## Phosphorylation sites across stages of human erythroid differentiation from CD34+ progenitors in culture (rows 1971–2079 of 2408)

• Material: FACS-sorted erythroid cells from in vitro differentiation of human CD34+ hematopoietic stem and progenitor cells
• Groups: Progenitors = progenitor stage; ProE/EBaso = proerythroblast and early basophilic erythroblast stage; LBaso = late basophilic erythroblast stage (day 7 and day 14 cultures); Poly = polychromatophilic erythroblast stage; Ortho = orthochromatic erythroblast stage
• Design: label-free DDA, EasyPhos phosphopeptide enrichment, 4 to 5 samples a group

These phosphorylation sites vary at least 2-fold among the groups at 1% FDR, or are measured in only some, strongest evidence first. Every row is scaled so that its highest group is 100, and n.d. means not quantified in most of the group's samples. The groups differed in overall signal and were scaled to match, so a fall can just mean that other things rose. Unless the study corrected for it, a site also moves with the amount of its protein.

{"gene name": "FAM177A1", "residue": "S70 and/or T71", "protein id": "Q8N128", "description": "Protein FAM177A1", "Progenitors": 100, "ProE/EBaso": 86, "LBaso": 49, "Poly": 35, "Ortho": 48}
{"gene name": "TRAPPC12", "residue": "S75", "protein id": "Q8WVT3", "description": "Trafficking protein particle complex subunit 12", "Progenitors": 38, "ProE/EBaso": 48, "LBaso": 51, "Poly": 57, "Ortho": 100}
{"gene name": "CXorf38", "residue": "T314", "protein id": "Q8TB03", "description": "Uncharacterized protein CXorf38", "Progenitors": 100, "ProE/EBaso": 60, "LBaso": 54, "Poly": 34, "Ortho": 42}
{"gene name": "GOLGA4", "residue": "S71", "protein id": "Q13439", "description": "Golgin subfamily A member 4", "Progenitors": 38, "ProE/EBaso": 72, "LBaso": 88, "Poly": 100, "Ortho": 42}
{"gene name": "MYC", "residue": "S308", "protein id": "P01106", "description": "Myc proto-oncogene protein", "Progenitors": 100, "ProE/EBaso": 64, "LBaso": 44, "Poly": "n.d.", "Ortho": "n.d."}
{"gene name": "CLGN", "residue": "S594", "protein id": "O14967", "description": "Calmegin", "Progenitors": 100, "ProE/EBaso": 88, "LBaso": 41, "Poly": "n.d.", "Ortho": "n.d."}
{"gene name": "MELK", "residue": "S505", "protein id": "Q14680", "description": "Maternal embryonic leucine zipper kinase", "Progenitors": 78, "ProE/EBaso": 95, "LBaso": 100, "Poly": 91, "Ortho": 41}
{"gene name": "NBEAL2", "residue": "T1867", "protein id": "Q6ZNJ1", "description": "Neurobeachin-like protein 2", "Progenitors": 100, "ProE/EBaso": 33, "LBaso": "n.d.", "Poly": "n.d.", "Ortho": "n.d."}
{"gene name": "TAF4B", "residue": "S595", "protein id": "Q92750", "description": "Transcription initiation factor TFIID subunit 4B", "Progenitors": 42, "ProE/EBaso": 78, "LBaso": 100, "Poly": 83, "Ortho": 39}
{"gene name": "SNX1", "residue": "S72", "protein id": "Q13596", "description": "Sorting nexin-1", "Progenitors": 46, "ProE/EBaso": 43, "LBaso": 50, "Poly": 89, "Ortho": 100}
{"gene name": "EHMT2", "residue": "S140", "protein id": "Q96KQ7", "description": "Histone-lysine N-methyltransferase EHMT2", "Progenitors": 100, "ProE/EBaso": 94, "LBaso": 85, "Poly": 68, "Ortho": 49}
{"gene name": "ARK2N", "residue": "S66", "protein id": "Q96B23", "description": "Protein ARK2N", "Progenitors": 73, "ProE/EBaso": 100, "LBaso": 84, "Poly": 58, "Ortho": 35}
{"gene name": "FAM53B", "residue": "S167", "protein id": "Q14153", "description": "Protein FAM53B", "Progenitors": 48, "ProE/EBaso": 56, "LBaso": 71, "Poly": 92, "Ortho": 100}
{"gene name": "ZFYVE16", "residue": "S939", "protein id": "Q7Z3T8", "description": "Zinc finger FYVE domain-containing protein 16", "Progenitors": 100, "ProE/EBaso": 37, "LBaso": "n.d.", "Poly": "n.d.", "Ortho": "n.d."}
{"gene name": "CHAMP1", "residue": "S436", "protein id": "Q96JM3", "description": "Chromosome alignment-maintaining phosphoprotein 1", "Progenitors": 100, "ProE/EBaso": 76, "LBaso": 55, "Poly": 47, "Ortho": 34}
{"gene name": "REPIN1", "residue": "S329", "protein id": "Q9BWE0", "description": "DNA-binding protein REPIN1", "Progenitors": 100, "ProE/EBaso": 96, "LBaso": 58, "Poly": 54, "Ortho": 37}
{"gene name": "PRPF40B", "residue": "S764", "protein id": "Q6NWY9", "description": "Pre-mRNA-processing factor 40 homolog B", "Progenitors": 100, "ProE/EBaso": 70, "LBaso": 60, "Poly": 50, "Ortho": 36}
{"gene name": "NCOR2", "residue": "S2054", "protein id": "Q9Y618", "description": "Nuclear receptor corepressor 2", "Progenitors": 100, "ProE/EBaso": 61, "LBaso": "n.d.", "Poly": 21, "Ortho": "n.d."}
{"gene name": "TMEM115", "residue": "S320", "protein id": "Q12893", "description": "Transmembrane protein 115", "Progenitors": 37, "ProE/EBaso": 34, "LBaso": 34, "Poly": 36, "Ortho": 100}
{"gene name": "TUBA1C", "residue": "T41", "protein id": "Q9BQE3", "description": "Tubulin alpha-1C chain", "Progenitors": 100, "ProE/EBaso": 35, "LBaso": 36, "Poly": 79, "Ortho": 88}
{"gene name": "GSE1", "residue": "S826", "protein id": "Q14687", "description": "Genetic suppressor element 1", "Progenitors": 89, "ProE/EBaso": 98, "LBaso": 100, "Poly": 90, "Ortho": 47}
{"gene name": "MLLT1", "residue": "S359 and/or S361", "protein id": "Q03111", "description": "Protein ENL", "Progenitors": 100, "ProE/EBaso": 79, "LBaso": 41, "Poly": 41, "Ortho": "n.d."}
{"gene name": "GORASP2", "residue": "T225", "protein id": "Q9H8Y8", "description": "Golgi reassembly-stacking protein 2", "Progenitors": 100, "ProE/EBaso": 29, "LBaso": "n.d.", "Poly": "n.d.", "Ortho": "n.d."}
{"gene name": "DKC1", "residue": "S451", "protein id": "O60832", "description": "H/ACA ribonucleoprotein complex subunit DKC1", "Progenitors": 100, "ProE/EBaso": 97, "LBaso": 81, "Poly": 72, "Ortho": 43}
{"gene name": "DMXL1", "residue": "S1896", "protein id": "Q9Y485", "description": "DmX-like protein 1", "Progenitors": 48, "ProE/EBaso": 52, "LBaso": 54, "Poly": 69, "Ortho": 100}
{"gene name": "TRIT1", "residue": "S455", "protein id": "Q9H3H1", "description": "tRNA dimethylallyltransferase", "Progenitors": 91, "ProE/EBaso": 100, "LBaso": 83, "Poly": 66, "Ortho": 45}
{"gene name": "SKA3", "residue": "S155", "protein id": "Q8IX90", "description": "Spindle and kinetochore-associated protein 3", "Progenitors": 53, "ProE/EBaso": 77, "LBaso": 87, "Poly": 100, "Ortho": 45}
{"gene name": "GPBP1L1", "residue": "S292", "protein id": "Q9HC44", "description": "Vasculin-like protein 1", "Progenitors": "n.d.", "ProE/EBaso": "n.d.", "LBaso": "n.d.", "Poly": 35, "Ortho": 100}
{"gene name": "IRS2", "residue": "S1203", "protein id": "Q9Y4H2", "description": "Insulin receptor substrate 2", "Progenitors": 23, "ProE/EBaso": "n.d.", "LBaso": 32, "Poly": 39, "Ortho": 100}
{"gene name": "ARID1B", "residue": "S1625", "protein id": "Q8NFD5", "description": "AT-rich interactive domain-containing protein 1B", "Progenitors": 100, "ProE/EBaso": 89, "LBaso": 74, "Poly": 40, "Ortho": 37}
{"gene name": "PML", "residue": "S512", "protein id": "P29590", "description": "Protein PML", "Progenitors": 100, "ProE/EBaso": 70, "LBaso": 34, "Poly": 36, "Ortho": "n.d."}
{"gene name": "MAP4", "residue": "S1073", "protein id": "P27816", "description": "Microtubule-associated protein 4", "Progenitors": 72, "ProE/EBaso": 35, "LBaso": 45, "Poly": 100, "Ortho": 89}
{"gene name": "SGTA", "residue": "T81", "protein id": "O43765", "description": "Small glutamine-rich tetratricopeptide repeat-containing protein alpha", "Progenitors": 44, "ProE/EBaso": 45, "LBaso": 59, "Poly": 57, "Ortho": 100}
{"gene name": "CDKN1B", "residue": "S175", "protein id": "P46527", "description": "Cyclin-dependent kinase inhibitor 1B", "Progenitors": "n.d.", "ProE/EBaso": "n.d.", "LBaso": "n.d.", "Poly": 42, "Ortho": 100}
{"gene name": "TMF1", "residue": "S72", "protein id": "P82094", "description": "TATA element modulatory factor", "Progenitors": 49, "ProE/EBaso": 39, "LBaso": 38, "Poly": 50, "Ortho": 100}
{"gene name": "ESCO2", "residue": "S223", "protein id": "Q56NI9", "description": "N-acetyltransferase ESCO2", "Progenitors": 34, "ProE/EBaso": 51, "LBaso": 100, "Poly": 96, "Ortho": 48}
{"gene name": "EP300", "residue": "S285", "protein id": "Q09472", "description": "Histone acetyltransferase p300", "Progenitors": 35, "ProE/EBaso": 44, "LBaso": 62, "Poly": 78, "Ortho": 100}
{"gene name": "TMEM164", "residue": "S71", "protein id": "Q5U3C3", "description": "Transmembrane protein 164", "Progenitors": 80, "ProE/EBaso": 100, "LBaso": 72, "Poly": 39, "Ortho": 36}
{"gene name": "DENND1A", "residue": "S473", "protein id": "Q8TEH3", "description": "DENN domain-containing protein 1A", "Progenitors": "n.d.", "ProE/EBaso": "n.d.", "LBaso": 39, "Poly": 61, "Ortho": 100}
{"gene name": "KMT2A", "residue": "T1845", "protein id": "Q03164", "description": "Histone-lysine N-methyltransferase 2A", "Progenitors": 43, "ProE/EBaso": 48, "LBaso": 45, "Poly": 71, "Ortho": 100}
{"gene name": "ACIN1", "residue": "S240", "protein id": "Q9UKV3", "description": "Apoptotic chromatin condensation inducer in the nucleus", "Progenitors": 81, "ProE/EBaso": 57, "LBaso": 37, "Poly": 79, "Ortho": 100}
{"gene name": "RFX7", "residue": "S379", "protein id": "Q2KHR2", "description": "DNA-binding protein RFX7", "Progenitors": 100, "ProE/EBaso": 79, "LBaso": 61, "Poly": 35, "Ortho": "n.d."}
{"gene name": "KNL1", "residue": "S25", "protein id": "Q8NG31", "description": "Outer kinetochore KNL1 complex subunit KNL1", "Progenitors": 41, "ProE/EBaso": 50, "LBaso": 57, "Poly": 100, "Ortho": 47}
{"gene name": "GAS2L1", "residue": "S436 and/or S438", "protein id": "Q99501", "description": "GAS2-like protein 1", "Progenitors": 72, "ProE/EBaso": 91, "LBaso": 100, "Poly": 99, "Ortho": 38}
{"gene name": "INPP5D", "residue": "S243", "protein id": "Q92835", "description": "Phosphatidylinositol 3,4,5-trisphosphate 5-phosphatase 1", "Progenitors": 77, "ProE/EBaso": 39, "LBaso": 48, "Poly": 55, "Ortho": 100}
{"gene name": "EPS15", "residue": "S324", "protein id": "P42566", "description": "Epidermal growth factor receptor substrate 15", "Progenitors": 48, "ProE/EBaso": 54, "LBaso": 34, "Poly": 39, "Ortho": 100}
{"gene name": "ABL2", "residue": "S620", "protein id": "P42684", "description": "Tyrosine-protein kinase ABL2", "Progenitors": 100, "ProE/EBaso": 60, "LBaso": 41, "Poly": "n.d.", "Ortho": "n.d."}
{"gene name": "EEF2K", "residue": "S18", "protein id": "O00418", "description": "Eukaryotic elongation factor 2 kinase", "Progenitors": 81, "ProE/EBaso": 88, "LBaso": 100, "Poly": 65, "Ortho": 35}
{"gene name": "ARPP19", "residue": "S104", "protein id": "P56211", "description": "cAMP-regulated phosphoprotein 19", "Progenitors": 100, "ProE/EBaso": 49, "LBaso": 54, "Poly": 43, "Ortho": "n.d."}
{"gene name": "SMC3", "residue": "S1074", "protein id": "Q9UQE7", "description": "Structural maintenance of chromosomes protein 3", "Progenitors": 34, "ProE/EBaso": "n.d.", "LBaso": "n.d.", "Poly": "n.d.", "Ortho": 100}
{"gene name": "CSNK1E", "residue": "S363", "protein id": "P49674", "description": "Casein kinase I isoform epsilon", "Progenitors": 100, "ProE/EBaso": 70, "LBaso": 51, "Poly": 37, "Ortho": "n.d."}
{"gene name": "SRRM2", "residue": "S1499", "protein id": "Q9UQ35", "description": "Serine/arginine repetitive matrix protein 2", "Progenitors": 90, "ProE/EBaso": 100, "LBaso": 95, "Poly": 87, "Ortho": 37}
{"gene name": "STIM2", "residue": "S523", "protein id": "Q9P246", "description": "Stromal interaction molecule 2", "Progenitors": 100, "ProE/EBaso": 87, "LBaso": 71, "Poly": 62, "Ortho": 47}
{"gene name": "DKC1", "residue": "S453", "protein id": "O60832", "description": "H/ACA ribonucleoprotein complex subunit DKC1", "Progenitors": 100, "ProE/EBaso": 97, "LBaso": 81, "Poly": 72, "Ortho": 44}
{"gene name": "MBOAT2", "residue": "T474", "protein id": "Q6ZWT7", "description": "Membrane-bound glycerophospholipid O-acyltransferase 2", "Progenitors": 36, "ProE/EBaso": 100, "LBaso": 88, "Poly": 66, "Ortho": 93}
{"gene name": "STK32C", "residue": "S10", "protein id": "Q86UX6", "description": "Serine/threonine-protein kinase 32C", "Progenitors": 100, "ProE/EBaso": 46, "LBaso": 48, "Poly": 37, "Ortho": "n.d."}
{"gene name": "CDK17", "residue": "S165", "protein id": "Q00537", "description": "Cyclin-dependent kinase 17", "Progenitors": 37, "ProE/EBaso": "n.d.", "LBaso": 36, "Poly": 54, "Ortho": 100}
{"gene name": "PPAN", "residue": "S359", "protein id": "Q9NQ55", "description": "Suppressor of SWI4 1 homolog", "Progenitors": 96, "ProE/EBaso": 100, "LBaso": 90, "Poly": 65, "Ortho": 49}
{"gene name": "CD244", "residue": "S334", "protein id": "Q9BZW8", "description": "Natural killer cell receptor 2B4", "Progenitors": 100, "ProE/EBaso": 41, "LBaso": "n.d.", "Poly": "n.d.", "Ortho": "n.d."}
{"gene name": "TNKS1BP1", "residue": "S1138", "protein id": "Q9C0C2", "description": "182 kDa tankyrase-1-binding protein", "Progenitors": 42, "ProE/EBaso": 66, "LBaso": 93, "Poly": 100, "Ortho": 49}
{"gene name": "DCP1B", "residue": "S275", "protein id": "Q8IZD4", "description": "mRNA-decapping enzyme 1B", "Progenitors": 100, "ProE/EBaso": 71, "LBaso": 61, "Poly": 40, "Ortho": 46}
{"gene name": "ARHGEF2", "residue": "S163", "protein id": "Q92974", "description": "Rho guanine nucleotide exchange factor 2", "Progenitors": 39, "ProE/EBaso": 43, "LBaso": 59, "Poly": 85, "Ortho": 100}
{"gene name": "BAZ1A", "residue": "S1417", "protein id": "Q9NRL2", "description": "Bromodomain adjacent to zinc finger domain protein 1A", "Progenitors": 63, "ProE/EBaso": 75, "LBaso": 100, "Poly": 93, "Ortho": 37}
{"gene name": "SAMD4B", "residue": "S271", "protein id": "Q5PRF9", "description": "Protein Smaug homolog 2", "Progenitors": 100, "ProE/EBaso": 47, "LBaso": 39, "Poly": 58, "Ortho": 81}
{"gene name": "IMPDH2", "residue": "S416", "protein id": "P12268", "description": "Inosine-5'-monophosphate dehydrogenase 2", "Progenitors": 96, "ProE/EBaso": 91, "LBaso": 100, "Poly": 80, "Ortho": 41}
{"gene name": "SRSF6", "residue": "S303", "protein id": "Q13247", "description": "Serine/arginine-rich splicing factor 6", "Progenitors": 100, "ProE/EBaso": 90, "LBaso": 74, "Poly": 57, "Ortho": 46}
{"gene name": "PSEN1", "residue": "S43", "protein id": "P49768", "description": "Presenilin-1", "Progenitors": 100, "ProE/EBaso": 77, "LBaso": 62, "Poly": 49, "Ortho": "n.d."}
{"gene name": "ZNF711", "residue": "S459", "protein id": "Q9Y462", "description": "Zinc finger protein 711", "Progenitors": 100, "ProE/EBaso": 58, "LBaso": 36, "Poly": "n.d.", "Ortho": "n.d."}
{"gene name": "FAM83H", "residue": "S1003", "protein id": "Q6ZRV2", "description": "Protein FAM83H", "Progenitors": 100, "ProE/EBaso": 63, "LBaso": 38, "Poly": "n.d.", "Ortho": "n.d."}
{"gene name": "PALM2AKAP2", "residue": "S1009", "protein id": "Q9Y2D5", "description": "PALM2-AKAP2 fusion protein", "Progenitors": 100, "ProE/EBaso": 35, "LBaso": "n.d.", "Poly": "n.d.", "Ortho": "n.d."}
{"gene name": "GSE1", "residue": "S828", "protein id": "Q14687", "description": "Genetic suppressor element 1", "Progenitors": 89, "ProE/EBaso": 99, "LBaso": 100, "Poly": 89, "Ortho": 47}
{"gene name": "GPS1", "residue": "T479", "protein id": "Q13098", "description": "COP9 signalosome complex subunit 1", "Progenitors": 71, "ProE/EBaso": 80, "LBaso": 100, "Poly": 65, "Ortho": 35}
{"gene name": "ZNRF2", "residue": "S145 and/or S151", "protein id": "Q8NHG8", "description": "E3 ubiquitin-protein ligase ZNRF2", "Progenitors": 45, "ProE/EBaso": 55, "LBaso": 37, "Poly": 47, "Ortho": 100}
{"gene name": "IKZF1", "residue": "S361", "protein id": "Q13422", "description": "DNA-binding protein Ikaros", "Progenitors": 39, "ProE/EBaso": 45, "LBaso": 60, "Poly": 100, "Ortho": 99}
{"gene name": "MXRA7", "residue": "S144", "protein id": "P84157", "description": "Matrix-remodeling-associated protein 7", "Progenitors": 60, "ProE/EBaso": 38, "LBaso": 70, "Poly": 88, "Ortho": 100}
{"gene name": "NHSL3", "residue": "S339", "protein id": "Q9P206", "description": "NHS-like protein 3", "Progenitors": 100, "ProE/EBaso": 68, "LBaso": 44, "Poly": 37, "Ortho": "n.d."}
{"gene name": "HECTD1", "residue": "S632", "protein id": "Q9ULT8", "description": "E3 ubiquitin-protein ligase HECTD1", "Progenitors": 37, "ProE/EBaso": 51, "LBaso": 61, "Poly": 73, "Ortho": 100}
{"gene name": "CEP170", "residue": "S1112", "protein id": "Q5SW79", "description": "Centrosomal protein of 170 kDa", "Progenitors": 100, "ProE/EBaso": 52, "LBaso": 45, "Poly": 52, "Ortho": 58}
{"gene name": "TCF12", "residue": "S386", "protein id": "Q99081", "description": "Transcription factor 12", "Progenitors": 61, "ProE/EBaso": 100, "LBaso": 87, "Poly": 78, "Ortho": 36}
{"gene name": "CENPQ", "residue": "S248", "protein id": "Q7L2Z9", "description": "Centromere protein Q", "Progenitors": "n.d.", "ProE/EBaso": 39, "LBaso": 39, "Poly": 56, "Ortho": 100}
{"gene name": "RAD23B", "residue": "T155", "protein id": "P54727", "description": "UV excision repair protein RAD23 homolog B", "Progenitors": 45, "ProE/EBaso": 50, "LBaso": 43, "Poly": 38, "Ortho": 100}
{"gene name": "TP53BP1", "residue": "S1114", "protein id": "Q12888", "description": "TP53-binding protein 1", "Progenitors": 100, "ProE/EBaso": 67, "LBaso": 49, "Poly": 41, "Ortho": 36}
{"gene name": "TJP2", "residue": "S1159", "protein id": "Q9UDY2", "description": "Tight junction protein 2", "Progenitors": 47, "ProE/EBaso": 100, "LBaso": 89, "Poly": 51, "Ortho": 40}
{"gene name": "RGPD4/RGPD5/RGPD8", "residue": "S789", "protein id": "Q7Z3J3", "description": "RanBP2-like and GRIP domain-containing protein 4", "Progenitors": 70, "ProE/EBaso": 86, "LBaso": 100, "Poly": 84, "Ortho": 40}
{"gene name": "CHAF1A", "residue": "S141", "protein id": "Q13111", "description": "Chromatin assembly factor 1 subunit A", "Progenitors": 83, "ProE/EBaso": 100, "LBaso": 94, "Poly": 70, "Ortho": 36}
{"gene name": "RBMX/RBMXL1", "residue": "S208", "protein id": "P38159", "description": "RNA-binding motif protein, X chromosome", "Progenitors": 100, "ProE/EBaso": 94, "LBaso": 91, "Poly": 60, "Ortho": 48}
{"gene name": "DEK", "residue": "S307", "protein id": "P35659", "description": "Protein DEK", "Progenitors": "n.d.", "ProE/EBaso": "n.d.", "LBaso": "n.d.", "Poly": 22, "Ortho": 100}
{"gene name": "MYEF2", "residue": "S17", "protein id": "Q9P2K5", "description": "Myelin expression factor 2", "Progenitors": 100, "ProE/EBaso": 50, "LBaso": 45, "Poly": 51, "Ortho": 79}
{"gene name": "ZNF106", "residue": "S1328", "protein id": "Q9H2Y7", "description": "Zinc finger protein 106", "Progenitors": 100, "ProE/EBaso": 99, "LBaso": 69, "Poly": 40, "Ortho": "n.d."}
{"gene name": "MKI67", "residue": "T1923", "protein id": "P46013", "description": "Proliferation marker protein Ki-67", "Progenitors": 40, "ProE/EBaso": 38, "LBaso": 66, "Poly": 100, "Ortho": 84}
{"gene name": "SRCAP", "residue": "S2787", "protein id": "Q6ZRS2", "description": "Helicase SRCAP", "Progenitors": 58, "ProE/EBaso": 39, "LBaso": 50, "Poly": 89, "Ortho": 100}
{"gene name": "MYO18A", "residue": "S160", "protein id": "A0A0D9SFK2", "description": "Unconventional myosin-XVIIIa", "Progenitors": "n.d.", "ProE/EBaso": "n.d.", "LBaso": 33, "Poly": 63, "Ortho": 100}
{"gene name": "VDAC2", "residue": "S115", "protein id": "P45880", "description": "Non-selective voltage-gated ion channel VDAC2", "Progenitors": 55, "ProE/EBaso": 48, "LBaso": 41, "Poly": 49, "Ortho": 100}
{"gene name": "NF1", "residue": "S2543", "protein id": "P21359", "description": "Neurofibromin", "Progenitors": 100, "ProE/EBaso": 41, "LBaso": "n.d.", "Poly": "n.d.", "Ortho": "n.d."}
{"gene name": "SEC24B", "residue": "T329", "protein id": "O95487", "description": "Protein transport protein Sec24B", "Progenitors": 37, "ProE/EBaso": 48, "LBaso": 46, "Poly": 68, "Ortho": 100}
{"gene name": "RUNX1", "residue": "S212", "protein id": "Q01196", "description": "Runt-related transcription factor 1", "Progenitors": 100, "ProE/EBaso": 30, "LBaso": "n.d.", "Poly": "n.d.", "Ortho": "n.d."}
{"gene name": "CEP170", "residue": "S838", "protein id": "Q5SW79", "description": "Centrosomal protein of 170 kDa", "Progenitors": 100, "ProE/EBaso": 59, "LBaso": 60, "Poly": 45, "Ortho": 37}
{"gene name": "KTN1", "residue": "S75", "protein id": "Q86UP2", "description": "Kinectin", "Progenitors": 100, "ProE/EBaso": 77, "LBaso": 89, "Poly": 58, "Ortho": 41}
{"gene name": "ATXN2L", "residue": "S449", "protein id": "Q8WWM7", "description": "Ataxin-2-like protein", "Progenitors": 91, "ProE/EBaso": 100, "LBaso": 99, "Poly": 75, "Ortho": 40}
{"gene name": "ARHGEF2", "residue": "S172", "protein id": "Q92974", "description": "Rho guanine nucleotide exchange factor 2", "Progenitors": 100, "ProE/EBaso": 64, "LBaso": 40, "Poly": "n.d.", "Ortho": "n.d."}
{"gene name": "MAP3K1", "residue": "S21", "protein id": "Q13233", "description": "Mitogen-activated protein kinase kinase kinase 1", "Progenitors": 100, "ProE/EBaso": 68, "LBaso": 63, "Poly": 50, "Ortho": 40}
{"gene name": "YWHAE", "residue": "S210", "protein id": "P62258", "description": "14-3-3 protein epsilon", "Progenitors": 39, "ProE/EBaso": 39, "LBaso": 58, "Poly": 54, "Ortho": 100}
{"gene name": "ELAC2", "residue": "S208", "protein id": "Q9BQ52", "description": "Zinc phosphodiesterase ELAC protein 2", "Progenitors": 64, "ProE/EBaso": 100, "LBaso": 55, "Poly": 16, "Ortho": "n.d."}
{"gene name": "PLEC", "residue": "S4396", "protein id": "Q15149", "description": "Plectin", "Progenitors": 100, "ProE/EBaso": 48, "LBaso": 29, "Poly": "n.d.", "Ortho": "n.d."}
{"gene name": "KMT2A", "residue": "S2196", "protein id": "Q03164", "description": "Histone-lysine N-methyltransferase 2A", "Progenitors": 96, "ProE/EBaso": 99, "LBaso": 100, "Poly": 78, "Ortho": 39}
{"gene name": "BOD1L1", "residue": "S3019", "protein id": "Q8NFC6", "description": "Biorientation of chromosomes in cell division protein 1-like 1", "Progenitors": 76, "ProE/EBaso": 82, "LBaso": 100, "Poly": 85, "Ortho": 46}
{"gene name": "CDS2", "residue": "S21", "protein id": "O95674", "description": "Phosphatidate cytidylyltransferase 2", "Progenitors": 100, "ProE/EBaso": 50, "LBaso": 41, "Poly": 43, "Ortho": "n.d."}
{"gene name": "NUFIP2", "residue": "S112", "protein id": "Q7Z417", "description": "FMR1-interacting protein NUFIP2", "Progenitors": 100, "ProE/EBaso": 79, "LBaso": 66, "Poly": 57, "Ortho": 47}
{"gene name": "ADNP", "residue": "S709", "protein id": "Q9H2P0", "description": "Activity-dependent neuroprotector homeobox protein", "Progenitors": 94, "ProE/EBaso": 78, "LBaso": 100, "Poly": 81, "Ortho": 50}